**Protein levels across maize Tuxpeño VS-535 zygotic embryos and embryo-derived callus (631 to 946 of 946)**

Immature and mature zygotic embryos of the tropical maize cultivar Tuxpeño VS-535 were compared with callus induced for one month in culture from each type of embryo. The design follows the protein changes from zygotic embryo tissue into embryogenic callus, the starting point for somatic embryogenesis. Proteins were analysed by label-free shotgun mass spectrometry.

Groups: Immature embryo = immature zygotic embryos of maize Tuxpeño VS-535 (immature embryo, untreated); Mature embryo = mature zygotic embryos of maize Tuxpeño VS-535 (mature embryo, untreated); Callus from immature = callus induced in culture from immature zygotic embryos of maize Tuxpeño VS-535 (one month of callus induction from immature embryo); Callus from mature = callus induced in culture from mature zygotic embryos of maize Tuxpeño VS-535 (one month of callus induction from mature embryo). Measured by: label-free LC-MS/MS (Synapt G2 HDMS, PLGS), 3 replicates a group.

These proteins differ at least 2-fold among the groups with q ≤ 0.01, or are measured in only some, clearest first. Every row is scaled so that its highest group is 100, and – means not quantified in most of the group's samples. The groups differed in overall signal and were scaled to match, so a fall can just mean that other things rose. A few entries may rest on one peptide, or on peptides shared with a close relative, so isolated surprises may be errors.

| Gene or accession | Protein | Immature embryo | Mature embryo | Callus from immature | Callus from mature |
| --- | --- | --- | --- | --- | --- |
| LOC100216896 | 40S ribosomal protein S14 | 35 | 51 | 59 | 100 |
| TUBB4 | Tubulin beta-4 chain | 82 | 100 | 44 | – |
| C4J938 | Ribosomal_L16 domain-containing protein | 74 | 100 | 39 | 74 |
| B6T887 | Salt tolerance protein | – | 100 | 44 | – |
| VATA_2 | V-type proton ATPase catalytic subunit A | 47 | – | 100 | 36 |
| RPL12_6 | 60S ribosomal protein L12 | 42 | 59 | 69 | 100 |
| GLYI-11_3 | Lactoylglutathione lyase | 35 | 100 | 72 | 52 |
| At3g47520_1 | Malate dehydrogenase | 100 | 93 | 37 | – |
| LOC100193663 | Malate dehydrogenase | 100 | 90 | 36 | – |
| GLN6 | Glutamine synthetase root isozyme 1 | – | – | 100 | 37 |
| B6SJU5 | Polyubiquitin containing 7 ubiquitin monomers | 92 | 100 | 31 | – |
| SSI2_0 | Stearoyl-[acyl-carrier-protein] 9-desaturase 2_ chloroplastic | 100 | 48 | – | – |
| LOC542327 | Vacuolar proton pump3 | 47 | – | 100 | 40 |
| B6TYP2 | Acyl-desaturase | 100 | 49 | – | – |
| LOC100272900 | Malate dehydrogenase | 100 | 73 | 87 | 35 |
| MMDHI | Malate dehydrogenase | 100 | 73 | 87 | 35 |
| C4J906 | PfkB domain-containing protein | 31 | – | 100 | – |
| GF14C_1 | 14-3-3-like protein GF14-C | 100 | 39 | 50 | 37 |
| ZEAMMB73_Zm00001d024245 | Glyoxylase1 | 37 | 100 | 72 | 48 |
| ZEAMMB73_Zm00001d033480 | 5-methyltetrahydropteroyltriglutamate--homocysteine methyltransferase | 71 | 55 | 100 | 47 |
| ZEAMMB73_Zm00001d046583 | 40S ribosomal protein S14 | 42 | 77 | 62 | 100 |
| ALDH2B4 | Aldehyde dehydrogenase family 2 member B4_ mitochondrial | – | 100 | 36 | – |
| ZEAMMB73_Zm00001d053765 | Vacuolar proton pump3 | 44 | – | 100 | 34 |
| B6T1G9 | Elongation factor 1-beta | 100 | 56 | 65 | 44 |
| ZEAMMB73_Zm00001d018370 | Leucine aminopeptidase 2 chloroplastic | – | 40 | 100 | 44 |
| ZEAMMB73_Zm00001d051754 | Aldehyde dehydrogenase2 | – | 100 | 36 | – |
| Q9SBJ2 | 6-phosphogluconate dehydrogenase isoenzyme A | 36 | – | 100 | 95 |
| Zm00014a_008725 | Triosephosphate isomerase_ cytosolic | 100 | 34 | – | – |
| B6UHC8 | 40S ribosomal protein S14 | 42 | 77 | 62 | 100 |
| Q9S9H1 | FUSICOCCIN receptor 30 kDa protein | 100 | 77 | 68 | 44 |
| LOC100286306 | Vacuolar proton pump subunit B | 78 | 39 | 100 | 42 |
| B6SUP5 | Cytochrome P450 CYP74A19 | – | 36 | 100 | 48 |
| ZEAMMB73_Zm00001d040704 | ATP-dependent DNA helicase | 38 | 55 | 100 | 51 |
| ZEAMMB73_Zm00001d009211 | GTP-binding protein SAR1A | 100 | – | 35 | – |
| VATB1_1 | Vacuolar proton pump subunit B | 78 | 39 | 100 | 42 |
| B4FCE2 | Triosephosphate isomerase, chloroplastic | 57 | 36 | 97 | 100 |
| LOC542364 | ADH_zinc_N domain-containing protein | – | 42 | 100 | 64 |
| PGKH_1 | Phosphoglycerate kinase | 58 | 48 | 100 | 95 |
| LOC100282598 | Vacuolar proton pump subunit B | 78 | 39 | 100 | 42 |
| SODA.2 | Superoxide dismutase [Mn] 3.3, mitochondrial | 43 | 100 | 94 | – |
| UGPA_3 | UTP--glucose-1-phosphate uridylyltransferase | 54 | 100 | 74 | 41 |
| ZEAMMB73_Zm00001d054084 | 60S ribosomal protein L9-1 | 100 | 42 | – | 34 |
| B6TPH0 | Lactoylglutathione lyase | 39 | 100 | 72 | 47 |
| ZEAMMB73_Zm00001d029416 | Putative acetyl-CoA acetyltransferase cytosolic 2 | 100 | 38 | – | – |
| LIP | Malate synthase, glyoxysomal | – | – | 47 | 100 |
| ZEAMMB73_Zm00001d038649 | 14-3-3-like protein GF14 nu | 100 | – | 34 | – |
| ZEAMMB73_Zm00001d015427 | V-type proton ATPase catalytic subunit A | 36 | – | 100 | – |
| APX2 | L-ascorbate peroxidase 2_ cytosolic | – | – | 100 | 55 |
| P80610 | Unknown protein from spot 128 of 2D-PAGE of etiolated coleoptile | 100 | 96 | – | 46 |
| B6THN2 | RuBisCO large subunit-binding protein subunit beta | 100 | 39 | 39 | 42 |
| ZEAMMB73_Zm00001d039042 | 14-3-3-like protein GF14 nu | 100 | 62 | 44 | – |
| ZEAMMB73_Zm00001d013751 | UDP-arabinopyranose mutase 3 | 47 | 39 | 100 | – |
| ZEAMMB73_Zm00001d036961 | Vacuolar proton pump subunit B | 71 | 40 | 100 | 40 |
| P49087 | V-type proton ATPase catalytic subunit A | 50 | – | 100 | 39 |
| ZEAMMB73_Zm00001d033128 | 60S ribosomal protein L10-3 | 82 | 100 | 44 | 83 |
| B6SH83 | RuBisCO large subunit-binding protein subunit beta | 100 | 42 | 44 | 46 |
| LOC100280823 | Triose phosphate isomerase5 | 100 | 43 | 49 | 70 |
| LOC542115 | Lactoylglutathione lyase | 40 | 100 | 73 | 48 |
| ZEAMMB73_Zm00001d021788 | Elongation factor 1-alpha | 78 | 100 | 36 | 57 |
| apx | Cytosolic ascorbate peroxidase | – | – | 100 | 54 |
| Q6B7Q9 | RuBisCo subunit binding-protein beta subunit | 100 | 41 | – | – |
| Zm00014a_017998 | 40S ribosomal protein S3a | 100 | 72 | – | 48 |
| ZEAMMB73_Zm00001d048158 | 40S ribosomal protein S3a | 100 | 72 | – | 48 |
| ZEAMMB73_Zm00001d011125 | Putative USP family protein | 43 | 100 | – | – |
| Zm00014a_036250 | Cytosol aminopeptidase domain-containing protein | – | – | 100 | 44 |
| B4FDF4 | Triosephosphate isomerase, chloroplastic | 61 | 37 | 91 | 100 |
| UXS6_0 | UDP-glucuronic acid decarboxylase 6 | – | – | 100 | 44 |
| LOC100273118 | 40S ribosomal protein S3a | 100 | 71 | – | 49 |
| P19950 | Small ribosomal subunit protein uS11z | 39 | 58 | 43 | 100 |
| C5IHE5 | Cytosolic orthophosphate dikinase | 42 | 100 | – | – |
| ZEAMMB73_Zm00001d026399 | UDP-glucuronic acid decarboxylase 5 | – | – | 100 | 44 |
| B4FHJ9 | Elongation factor 1-alpha | 42 | 56 | – | 100 |
| LOC100192652 | Acyl-desaturase | 100 | 52 | – | – |
| Os08g0231400_0 | Germin-like protein | – | – | 100 | 51 |
| Zm00014a_035405 | Acetyl-CoA acetyltransferase_ cytosolic 1 | 100 | 38 | – | – |
| GF14A_0 | 14-3-3-like protein GF14-A | 100 | 40 | 43 | – |
| ZEAMMB73_Zm00001d008437 | Protein MEI2-like 1 | 100 | 53 | – | 52 |
| LOC100286294 | 40S ribosomal protein S14 | 40 | 60 | 44 | 100 |
| ZEAMMB73_Zm00001d052796 | 14-3-3-like protein A | 100 | 39 | 43 | – |
| C5IHE6 | Cytosolic orthophosphate dikinase | 43 | 100 | – | – |
| Q41767 | Adh2-N protein | – | 47 | 100 | 65 |
| RPL10 | Large ribosomal subunit protein uL16 | 89 | 100 | 45 | 86 |
| H4_14 | Histone H4 | 100 | 55 | – | 55 |
| RUBB_1 | RuBisCO large subunit-binding protein subunit beta_ chloroplastic | 100 | 50 | 43 | 49 |
| B7ZXK1 | Aspartate aminotransferase | – | – | 100 | 45 |
| LOC100282167 | Fibrillarin-2 | 100 | – | – | 44 |
| LOC100282352 | USP family protein | 43 | 100 | – | – |
| Zm00014a_011080 | Usp domain-containing protein | 43 | 100 | – | – |
| LOC100283215 | 14-3-3-like protein A | 100 | 42 | 43 | – |
| SODA.4 | Superoxide dismutase [Mn] 3.1, mitochondrial | 43 | 100 | 93 | – |
| C5IHF0 | Cytosolic orthophosphate dikinase | 44 | 100 | – | – |
| rf2b | Aldehyde dehydrogenase 2-2 | – | 100 | 43 | – |
| ZEAMMB73_Zm00001d048358 | Aconitate hydratase | 44 | 78 | 100 | – |
| LOC100273345 | Germin-like protein | – | – | 100 | 53 |
| B4FC53 | Cl27608_1 | 100 | 57 | – | – |
| SSI2_1 | Stearoyl-[acyl-carrier-protein] 9-desaturase 2_ chloroplastic | 100 | 52 | – | – |
| rf1-C1-g4 | T-complex protein 1 subunit beta | 100 | 41 | – | – |
| LOC100382295 | UTP--glucose-1-phosphate uridylyltransferase | 54 | 100 | 75 | 44 |
| ZEAMMB73_Zm00001d054089 | Putative TCP-1/cpn60 chaperonin family protein isoform 1 | 100 | 54 | 44 | 45 |
| ZEAMMB73_Zm00001d012033 | Stearoyl-acyl-carrier-protein desaturase2 | 100 | 52 | – | – |
| GLN2 | Glutamine synthetase, chloroplastic | – | – | 100 | 45 |
| ZEAMMB73_Zm00001d040257 | T-complex protein 1 subunit beta | 100 | 41 | – | – |
| B6T8X5 | T-complex protein 1 subunit beta | 100 | 41 | – | – |
| H4_4 | Histone H4 | 100 | 55 | – | 55 |
| CCT2_3 | T-complex protein 1 subunit beta | 100 | 41 | – | – |
| ZEAMMB73_Zm00001d004089 | Pathogenesis-related protein 1 | – | – | 51 | 100 |
| LOC103626054 | Histone H4 | 100 | 55 | – | 55 |
| LOC100191390 | Exoglucanase1 | – | – | 100 | 39 |
| exg1 | Exoglucanase | – | – | 100 | 39 |
| B6TE43 | Glutamine synthetase | – | – | 100 | 45 |
| B4FT28 | Glutamine synthetase | – | – | 100 | 45 |
| B6T1W9 | 60S ribosomal protein L12 | 47 | 60 | 76 | 100 |
| ZEAMMB73_Zm00001d036959 | Elongation factor gamma1 | 100 | 50 | 64 | 82 |
| SAD1 | Stearoyl-acyl carrier protein desaturase-1 | 100 | 57 | – | – |
| B6TGB2 | Elongation factor 1-gamma 3 | 100 | 50 | 70 | 82 |
| Q9XHH0 | Acetoacetyl CoA thiolase | 100 | 49 | – | – |
| LOC100274481 | Glyco_hydro_18 domain-containing protein | – | – | 100 | 61 |
| PR1A_0 | Pathogenesis-related protein 1A | – | – | 52 | 100 |
| Q3HUP8 | Putative stearoyl-acyl-carrier protein desaturase | 100 | 56 | – | – |
| B6TP36 | Prohibitin | 78 | – | 100 | 51 |
| C0P746 | Uncharacterized protein | – | – | 55 | 100 |
| B6TVW2 | Germin-like protein | – | – | 100 | 53 |
| FGENESH_26 | Thiolase | 100 | 50 | – | – |
| LOC100191672 | Stearoyl-acyl-carrier-protein desaturase1 | 100 | 57 | – | – |
| ZEAMMB73_Zm00001d042344 | Stearoyl-acyl-carrier-protein desaturase1 | 100 | 57 | – | – |
| MDAR5 | Monodehydroascorbate reductase 5_ mitochondrial | – | – | 100 | 48 |
| ZEAMMB73_Zm00001d018966 | Acidic endochitinase | – | – | 100 | 61 |
| B6SNC1 | Acyl-desaturase | 100 | 52 | – | – |
| ZEAMMB73_Zm00001d037573 | USP family protein | 47 | 100 | – | – |
| ZEAMMB73_Zm00001d016198 | Aspartate aminotransferase | – | – | 100 | 46 |
| B4FJ48 | 40S ribosomal protein S14 | 47 | 77 | 65 | 100 |
| LOC541714 | 5-methyltetrahydropteroyltriglutamate--homocysteine methyltransferase 1 | 63 | 48 | 100 | 62 |
| ZEAMMB73_Zm00001d013644 | 5-methyltetrahydropteroyltriglutamate--homocysteine methyltransferase 1 | 62 | 48 | 100 | 61 |
| XIPI | Xylanase inhibitor protein 1 | – | – | 100 | 63 |
| ZEAMMB73_Zm00001d023994 | Beta-glucosidase_ chloroplastic | – | – | 100 | 52 |
| Q3HUP7 | Putative stearoyl-acyl-carrier protein desaturase | 100 | 56 | – | – |
| D2DMN0 | QM-like protein | 92 | 100 | 50 | 95 |
| C5IHE9 | Cytosolic orthophosphate dikinase | 49 | 100 | – | – |
| B6UGR9 | 60S ribosomal protein L10-3 | 87 | 100 | 50 | 95 |
| B6T834 | 40S ribosomal protein S3a | 100 | 69 | – | 46 |
| Os02g0220500_1 | Elongation factor 1-gamma 2 | 100 | 49 | 64 | 83 |
| Os08g0231400_1 | Germin-like protein | – | – | 100 | 58 |
| LOC100282717 | 40S ribosomal protein S3a | 100 | 69 | – | 47 |
| B6TAC5 | 40S ribosomal protein S3a | 100 | 67 | – | 47 |
| LOC732806 | Restorer of fertility2 | – | 40 | 100 | 63 |
| P93805 | Phosphoglucomutase, cytoplasmic 2 | 77 | 100 | 83 | 50 |
| C0PHV6 | phosphoglucomutase (alpha-D-glucose-1,6-bisphosphate-dependent) | 77 | 100 | 83 | 50 |
| RPL4A_0 | 60S ribosomal protein L4-1 | 100 | 73 | – | 47 |
| RPS3A_2 | 40S ribosomal protein S3a | 100 | 69 | – | 47 |
| B8A0T6 | Aspartate aminotransferase | – | – | 100 | 49 |
| BG_0 | Basic 7S globulin | – | – | 100 | 64 |
| ZEAMMB73_Zm00001d025059 | Germin-like protein | – | – | 100 | 58 |
| ASP1_3 | Aspartate aminotransferase | – | – | 100 | 49 |
| PHB3_0 | Prohibitin-3_ mitochondrial | 76 | – | 100 | 52 |
| Zm00014a_016164 | Inositol-3-phosphate synthase | 100 | 53 | – | – |
| B6T3L6 | 60S ribosomal protein L4 | 100 | 74 | – | 49 |
| B6TC62 | S-(hydroxymethyl)glutathione dehydrogenase | 56 | 100 | – | – |
| ZEAMMB73_Zm00001d013076 | 60S ribosomal protein L4-1 | 100 | 77 | – | 50 |
| GLN5 | Glutamine synthetase root isozyme 4 | – | – | 100 | 59 |
| ZEAMMB73_Zm00001d022134 | Elongation factor 1-beta | 100 | 51 | – | – |
| ALDH2B7 | Aldehyde dehydrogenase family 2 member B7_ mitochondrial | – | 51 | 100 | 63 |
| RPL4A_3 | 60S ribosomal protein L4-1 | 100 | 85 | – | 52 |
| FDH_1 | Alcohol dehydrogenase class-3 | 58 | 100 | – | – |
| B6SIJ5 | Elongation factor 1-delta 1 | 100 | 51 | – | – |
| LOC100191314 | 60S ribosomal protein L4-1 | 100 | 82 | – | 52 |
| Gln1-4 | Glutamine synthetase | – | – | 100 | 60 |
| ZEAMMB73_Zm00001d034015 | Exoglucanase1 | – | – | 100 | 50 |
| ZEAMMB73_Zm00001d051804 | Glutamine synthetase | – | – | 100 | 54 |
| Zm00014a_014220 | Glutamine synthetase | – | – | 100 | 61 |
| ZEAMMB73_Zm00001d028180 | Low phytic acid1 | 100 | 57 | – | – |
| PHI1 | Glucose-6-phosphate isomerase, cytosolic | – | – | 57 | 100 |
| gs1-4 | Glutamine synthetase | – | – | 100 | 61 |
| B6T9P4 | Inositol-3-phosphate synthase | 100 | 59 | – | – |
| ZEAMMB73_Zm00001d048065 | Tubulin alpha chain | 100 | 57 | – | – |
| PAL1 | Phenylalanine/tyrosine ammonia-lyase | – | – | 100 | 56 |
| mips2 | Inositol-3-phosphate synthase isozyme 1 | 100 | 61 | – | – |
| ZEAMMB73_Zm00001d048201 | Inositol-3-phosphate synthase isozyme 1 | 100 | 61 | – | – |
| Q9FPK7 | Inositol-3-phosphate synthase | 100 | 62 | – | – |
| ZEAMMB73_Zm00001d018487 | 3-ketoacyl-CoA thiolase 2 peroxisomal | – | – | 70 | 100 |
| LOC100283053 | 1-aminocyclopropane-1-carboxylate oxidase 1 | – | – | 63 | 100 |
| Q93XD0 | Malate dehydrogenase | 70 | – | 100 | – |
| ZEAMMB73_Zm00001d017958 | Glutamine synthetase | – | – | 100 | 67 |
| ZEAMMB73_Zm00001d045706 | Restorer of fertility2 | – | – | 100 | 61 |
| ZEAMMB73_Zm00001d051161 | Phenylalanine ammonia lyase3 | – | – | 100 | 72 |
| rf2 | T-cytoplasm male sterility restorer factor 2 | – | – | 100 | 62 |
| GLN4 | Glutamine synthetase root isozyme 3 | – | – | 100 | 67 |
| LOC100383599 | Dihydrolipoyl dehydrogenase | 100 | 65 | – | – |
| LOC542401 | Glutamine synthetase | – | – | 100 | 65 |
| B4FNK1 | CCHC-type domain-containing protein | – | – | 73 | 100 |
| LOC100384215 | Phenylalanine ammonia-lyase | – | – | 100 | 72 |
| ZEAMMB73_Zm00001d018965 | Xylanase inhibitor protein 1 | – | – | 100 | 73 |
| rf2a | Aldehyde dehydrogenase 2-1 | – | – | 100 | 64 |
| gln1-3 | Glutamine synthetase | – | – | 100 | 70 |
| PAL1_0 | Phenylalanine ammonia-lyase | – | – | 100 | 79 |
| B6SGT3 | Xylanase inhibitor protein 1 | – | – | 100 | 74 |
| ZEAMMB73_Zm00001d014739 | Actin-7 | – | – | 78 | 100 |
| LOC100037797 | Inositol-3-phosphate synthase isozyme 1 | 100 | 64 | – | – |
| USP_2 | UDP-sugar pyrophosphorylase | – | – | 100 | 65 |
| B6TE77 | 1-aminocyclopropane-1-carboxylate oxidase 1 | – | – | 68 | 100 |
| RPS8_0 | 40S ribosomal protein S8 | 100 | 99 | – | 77 |
| LOC542341 | 40S ribosomal protein S8 | 100 | 99 | – | 78 |
| RPS8 | Small ribosomal subunit protein eS8 | 100 | 99 | – | 78 |
| ANT2 | ADP_ATP carrier protein 2_ mitochondrial | 100 | – | – | 65 |
| ZEAMMB73_Zm00001d009276 | Actin-7 | – | – | 83 | 100 |
| ZEAMMB73_Zm00001d053630 | 40S ribosomal protein S8 | 100 | 99 | – | 78 |
| ZEAMMB73_Zm00001d003247 | Malate synthase | – | – | 72 | 100 |
| P49174 | Beta-fructofuranosidase, cell wall isozyme | – | – | 75 | 100 |
| ZEAMMB73_Zm00001d051685 | ADP_ATP carrier protein 2_ mitochondrial | 100 | – | – | 65 |
| B4FK87 | Chitin-binding type-1 domain-containing protein | – | 100 | 66 | 76 |
| PER12_0 | Peroxidase | – | – | 80 | 100 |
| PR1_10 | Pathogenesis-related protein 1 | – | – | 100 | 78 |
| ZEAMMB73_Zm00001d016708 | Beta-fructofuranosidase_ cell wall isozyme | – | – | 78 | 100 |
| B6TIL6 | 3-ketoacyl-CoA thiolase 2_ peroxisomal | – | – | 83 | 100 |
| LOC100192501 | 3-ketoacyl-CoA thiolase 2 peroxisomal | – | – | 83 | 100 |
| LOC100194034 | Peroxidase | – | – | 81 | 100 |
| LOC100283846 | CBS domain protein | – | – | 100 | 67 |
| C4P9N1 | Nucleoside diphosphate kinase I | – | – | 100 | 74 |
| tolB_2 | Protein TolB | – | – | 100 | 80 |
| PAL1_1 | Phenylalanine ammonia-lyase | – | – | 100 | 78 |
| INVA | Beta-fructofuranosidase_ cell wall isozyme | – | – | 79 | 100 |
| LOC100281870 | 60S ribosomal protein L7-2 | 100 | – | – | 81 |
| RPL7D_0 | 60S ribosomal protein L7-4 | 100 | – | – | 81 |
| LOC103636448 | Histone H3 | 100 | 86 | – | – |
| Zm00014a_010416 | Peroxidase | – | – | 87 | 100 |
| H32_10 | Histone H3 | 100 | 86 | – | – |
| ap1 | Peroxidase | – | – | 87 | 100 |
| ZEAMMB73_Zm00001d026254 | 60S ribosomal protein L7-2 | 100 | – | – | 81 |
| PRR3 | Pathogenesis-related protein | – | – | 87 | 100 |
| B6SYV0 | Histone H3 | 100 | 89 | – | – |
| ZEAMMB73_Zm00001d022277 | TolB protein-related | – | – | 100 | 85 |
| B6TR52 | Pathogenesis-related protein 1 | – | – | 100 | 88 |
| CAT3 | Catalase | – | – | 100 | 88 |
| ZEAMMB73_Zm00001d054044 | Catalase | – | – | 100 | 88 |
| B6SYU0 | Histone H2A | 100 | 88 | – | – |
| LOC100276695 | Osmotin-like protein OSM34 | – | – | 91 | 100 |
| ZEAMMB73_Zm00001d021526 | Nucleoside diphosphate kinase | – | – | 100 | 88 |
| NDKR | Nucleoside diphosphate kinase | – | – | 100 | 88 |
| LOC100216750 | Histone H2A | 100 | 90 | – | 97 |
| C0P7P3 | Phenylalanine ammonia-lyase | – | – | 100 | 89 |
| LOC100501512 | Histone H2A | 100 | 91 | – | 97 |
| LOC100381602 | Nucleoside diphosphate kinase | – | – | 100 | 89 |
| FOR1_3 | Polygalacturonase inhibitor 1 | – | – | 91 | 100 |
| G0YVY8 | Pathogenesis-related protein 1 | – | – | 95 | 100 |
| LOC100192117 | Pathogenesis-related protein 10 | – | – | 95 | 100 |
| B6SXF5 | Pathogenesis-related protein 1 | – | – | 96 | 100 |
| PR1_9 | Pathogenesis-related protein 1 | – | – | 96 | 100 |
| B6SZK4 | Polygalacturonase inhibitor 1 | – | – | 98 | 100 |
| C0PGG0 | LRRNT_2 domain-containing protein | – | – | 98 | 100 |
| ZEAMMB73_Zm00001d006623 | Polygalacturonase inhibitor 1 | – | – | 99 | 100 |
| B6TDD0 | Polygalacturonase inhibitor 1 | – | – | 99 | 100 |
| ole17 | Oleosin | – | 100 | – | – |
| BBBI | Bowman-Birk type trypsin inhibitor | – | 100 | – | – |
| LOC100276245 | Peroxidase | – | – | 100 | – |
| OBAP1A | Oil body-associated protein 1A | – | 100 | – | – |
| B7ZZZ2 | RuBisCO large subunit-binding protein subunit alpha, chloroplastic | 100 | – | – | – |
| AR3 | Aldose reductase | – | 100 | – | – |
| ZEAMMB73_Zm00001d013494 | Oleosin | – | 100 | – | – |
| SALT_2 | Dirigent protein | – | 100 | – | – |
| ZEAMMB73_Zm00001d040026 | Bowman-Birk type trypsin inhibitor | – | 100 | – | – |
| sll0103_12 | Uncharacterized protein sll0103 | – | – | 100 | – |
| LOC100274196 | Bowman-Birk type trypsin inhibitor | – | 100 | – | – |
| LOC100277106 | DUF642 domain-containing protein | 100 | – | – | – |
| B6SJK9 | Dirigent protein | – | 100 | – | – |
| Zm00014a_008028 | Malic enzyme | – | – | 100 | – |
| Zm00014a_044671 | Poly [ADP-ribose] polymerase | – | 100 | – | – |
| ZEAMMB73_Zm00001d038449 | Sorting nexin 2B | – | 100 | – | – |
| ZEAMMB73_Zm00001d016694 | Poly [ADP-ribose] polymerase 3 | – | 100 | – | – |
| ZEAMMB73_Zm00001d014290 | Leucine aminopeptidase 2 chloroplastic | – | – | 100 | – |
| B6TPA2 | DUF642 domain-containing protein | 100 | – | – | – |
| ZEAMMB73_Zm00001d034547 | DUF642 domain-containing protein | 100 | – | – | – |
| ZEAMMB73_Zm00001d035559 | Dirigent protein | – | 100 | – | – |
| OLP1_0 | Osmotin-like protein | – | 100 | – | – |
| RUBA_0 | RuBisCO large subunit-binding protein subunit alpha_ chloroplastic | 100 | – | – | – |
| Zm00014a_012527 | 4-hydroxy-7-methoxy-3-oxo-3,4-dihydro-2H-1,4-benzoxazin-2-yl glucosidebeta-D-glucosidase | – | – | 100 | – |
| GLU2 | 4-hydroxy-7-methoxy-3-oxo-3,4-dihydro-2H-1,4-benzoxazin-2-yl glucoside beta-D-glucosidase 2, chloroplastic | – | – | 100 | – |
| Zm00014a_034839 | Uncharacterized protein YsfE | – | 100 | – | – |
| LOC100286091 | Caffeoyl-CoA O-methyltransferase 1 | – | – | 100 | – |
| ROMT-15_0 | Tricin synthase 1 | – | – | 100 | – |
| H2BJB6 | Acyl-CoA-like protein | – | – | – | 100 |
| O7 | Acyl activating enzyme | – | – | – | 100 |
| B6TBF3 | Glutamine synthetase root isozyme 3 | – | – | 100 | – |
| ZEAMMB73_Zm00001d043464 | Oil body-associated protein 2A | – | 100 | – | – |
| LOC100280618 | Dirigent protein | – | 100 | – | – |
| AAE3_1 | Oxalate--CoA ligase | – | – | – | 100 |
| Q8W0V3 | Lipoxygenase | – | – | 100 | – |
| B6TU44 | Germin-like protein | – | – | 100 | – |
| Zm00014a_034581 | Germin-like protein | – | – | 100 | – |
| ZEAMMB73_Zm00001d048050 | Glutamine synthetase3 isoform 1 | – | – | 100 | – |
| LOC542215 | Glutamine synthetase3 isoform 1 | – | – | 100 | – |
| B4FNA7 | Uncharacterized protein | – | – | – | 100 |
| B4FCI9 | Peroxidase | – | – | 100 | – |
| B6UDS5 | Glutamine synthetase | – | – | 100 | – |
| LOC103634525 | Pathogenesis-related protein 10 | – | – | 100 | – |
| ZEAMMB73_Zm00001d042022 | Peroxidase | – | – | 100 | – |
| B6THG0 | Peroxidase | – | – | 100 | – |
| ZEAMMB73_Zm00001d035560 | Dirigent protein | – | 100 | – | – |
| Zm00014a_004244 | Chaperonin CPN60-1_ mitochondrial | 100 | – | – | – |
| CPN60I | Chaperonin CPN60-1, mitochondrial | 100 | – | – | – |
| B6UGQ9 | Germin-like protein | – | – | 100 | – |
| D0EZN9 | Malic enzyme | – | – | 100 | – |
| B8A2V9 | Malic enzyme | – | – | 100 | – |
| ZEAMMB73_Zm00001d043601 | Malic enzyme | – | – | 100 | – |
| E13B_3 | Glucan endo-1_3-beta-glucosidase GII | – | – | – | 100 |
| B6TZ81 | Protein binding protein | – | – | 100 | – |
| PR10.1 | Pathogenesis-related protein 10 | – | – | 100 | – |
| glucA | Beta-1_3-glucanase | – | – | – | 100 |
| OBAP2A | Oil body-associated protein 2A | – | 100 | – | – |
| sll0103_8 | Uncharacterized protein sll0103 | – | – | 100 | – |
| ZEAMMB73_Zm00001d024886 | Zinc finger (C3HC4-type RING finger) family protein | – | – | 100 | – |
| B6TDE0 | NADP-dependent oxidoreductase P1 | – | – | 100 | – |
| LOC100501585 | Monodehydroascorbate reductase homolog1 | – | – | 100 | – |
| AFRR_1 | Monodehydroascorbate reductase | – | – | 100 | – |
| DBR_3 | 2-alkenal reductase (NADP(+)-dependent) | – | – | 100 | – |
| C0P948 | VWFA domain-containing protein | – | – | 100 | – |
| Sb03g046810_0 | Peroxidase | – | – | 100 | – |
| AAE3_0 | Oxalate--CoA ligase | – | – | – | 100 |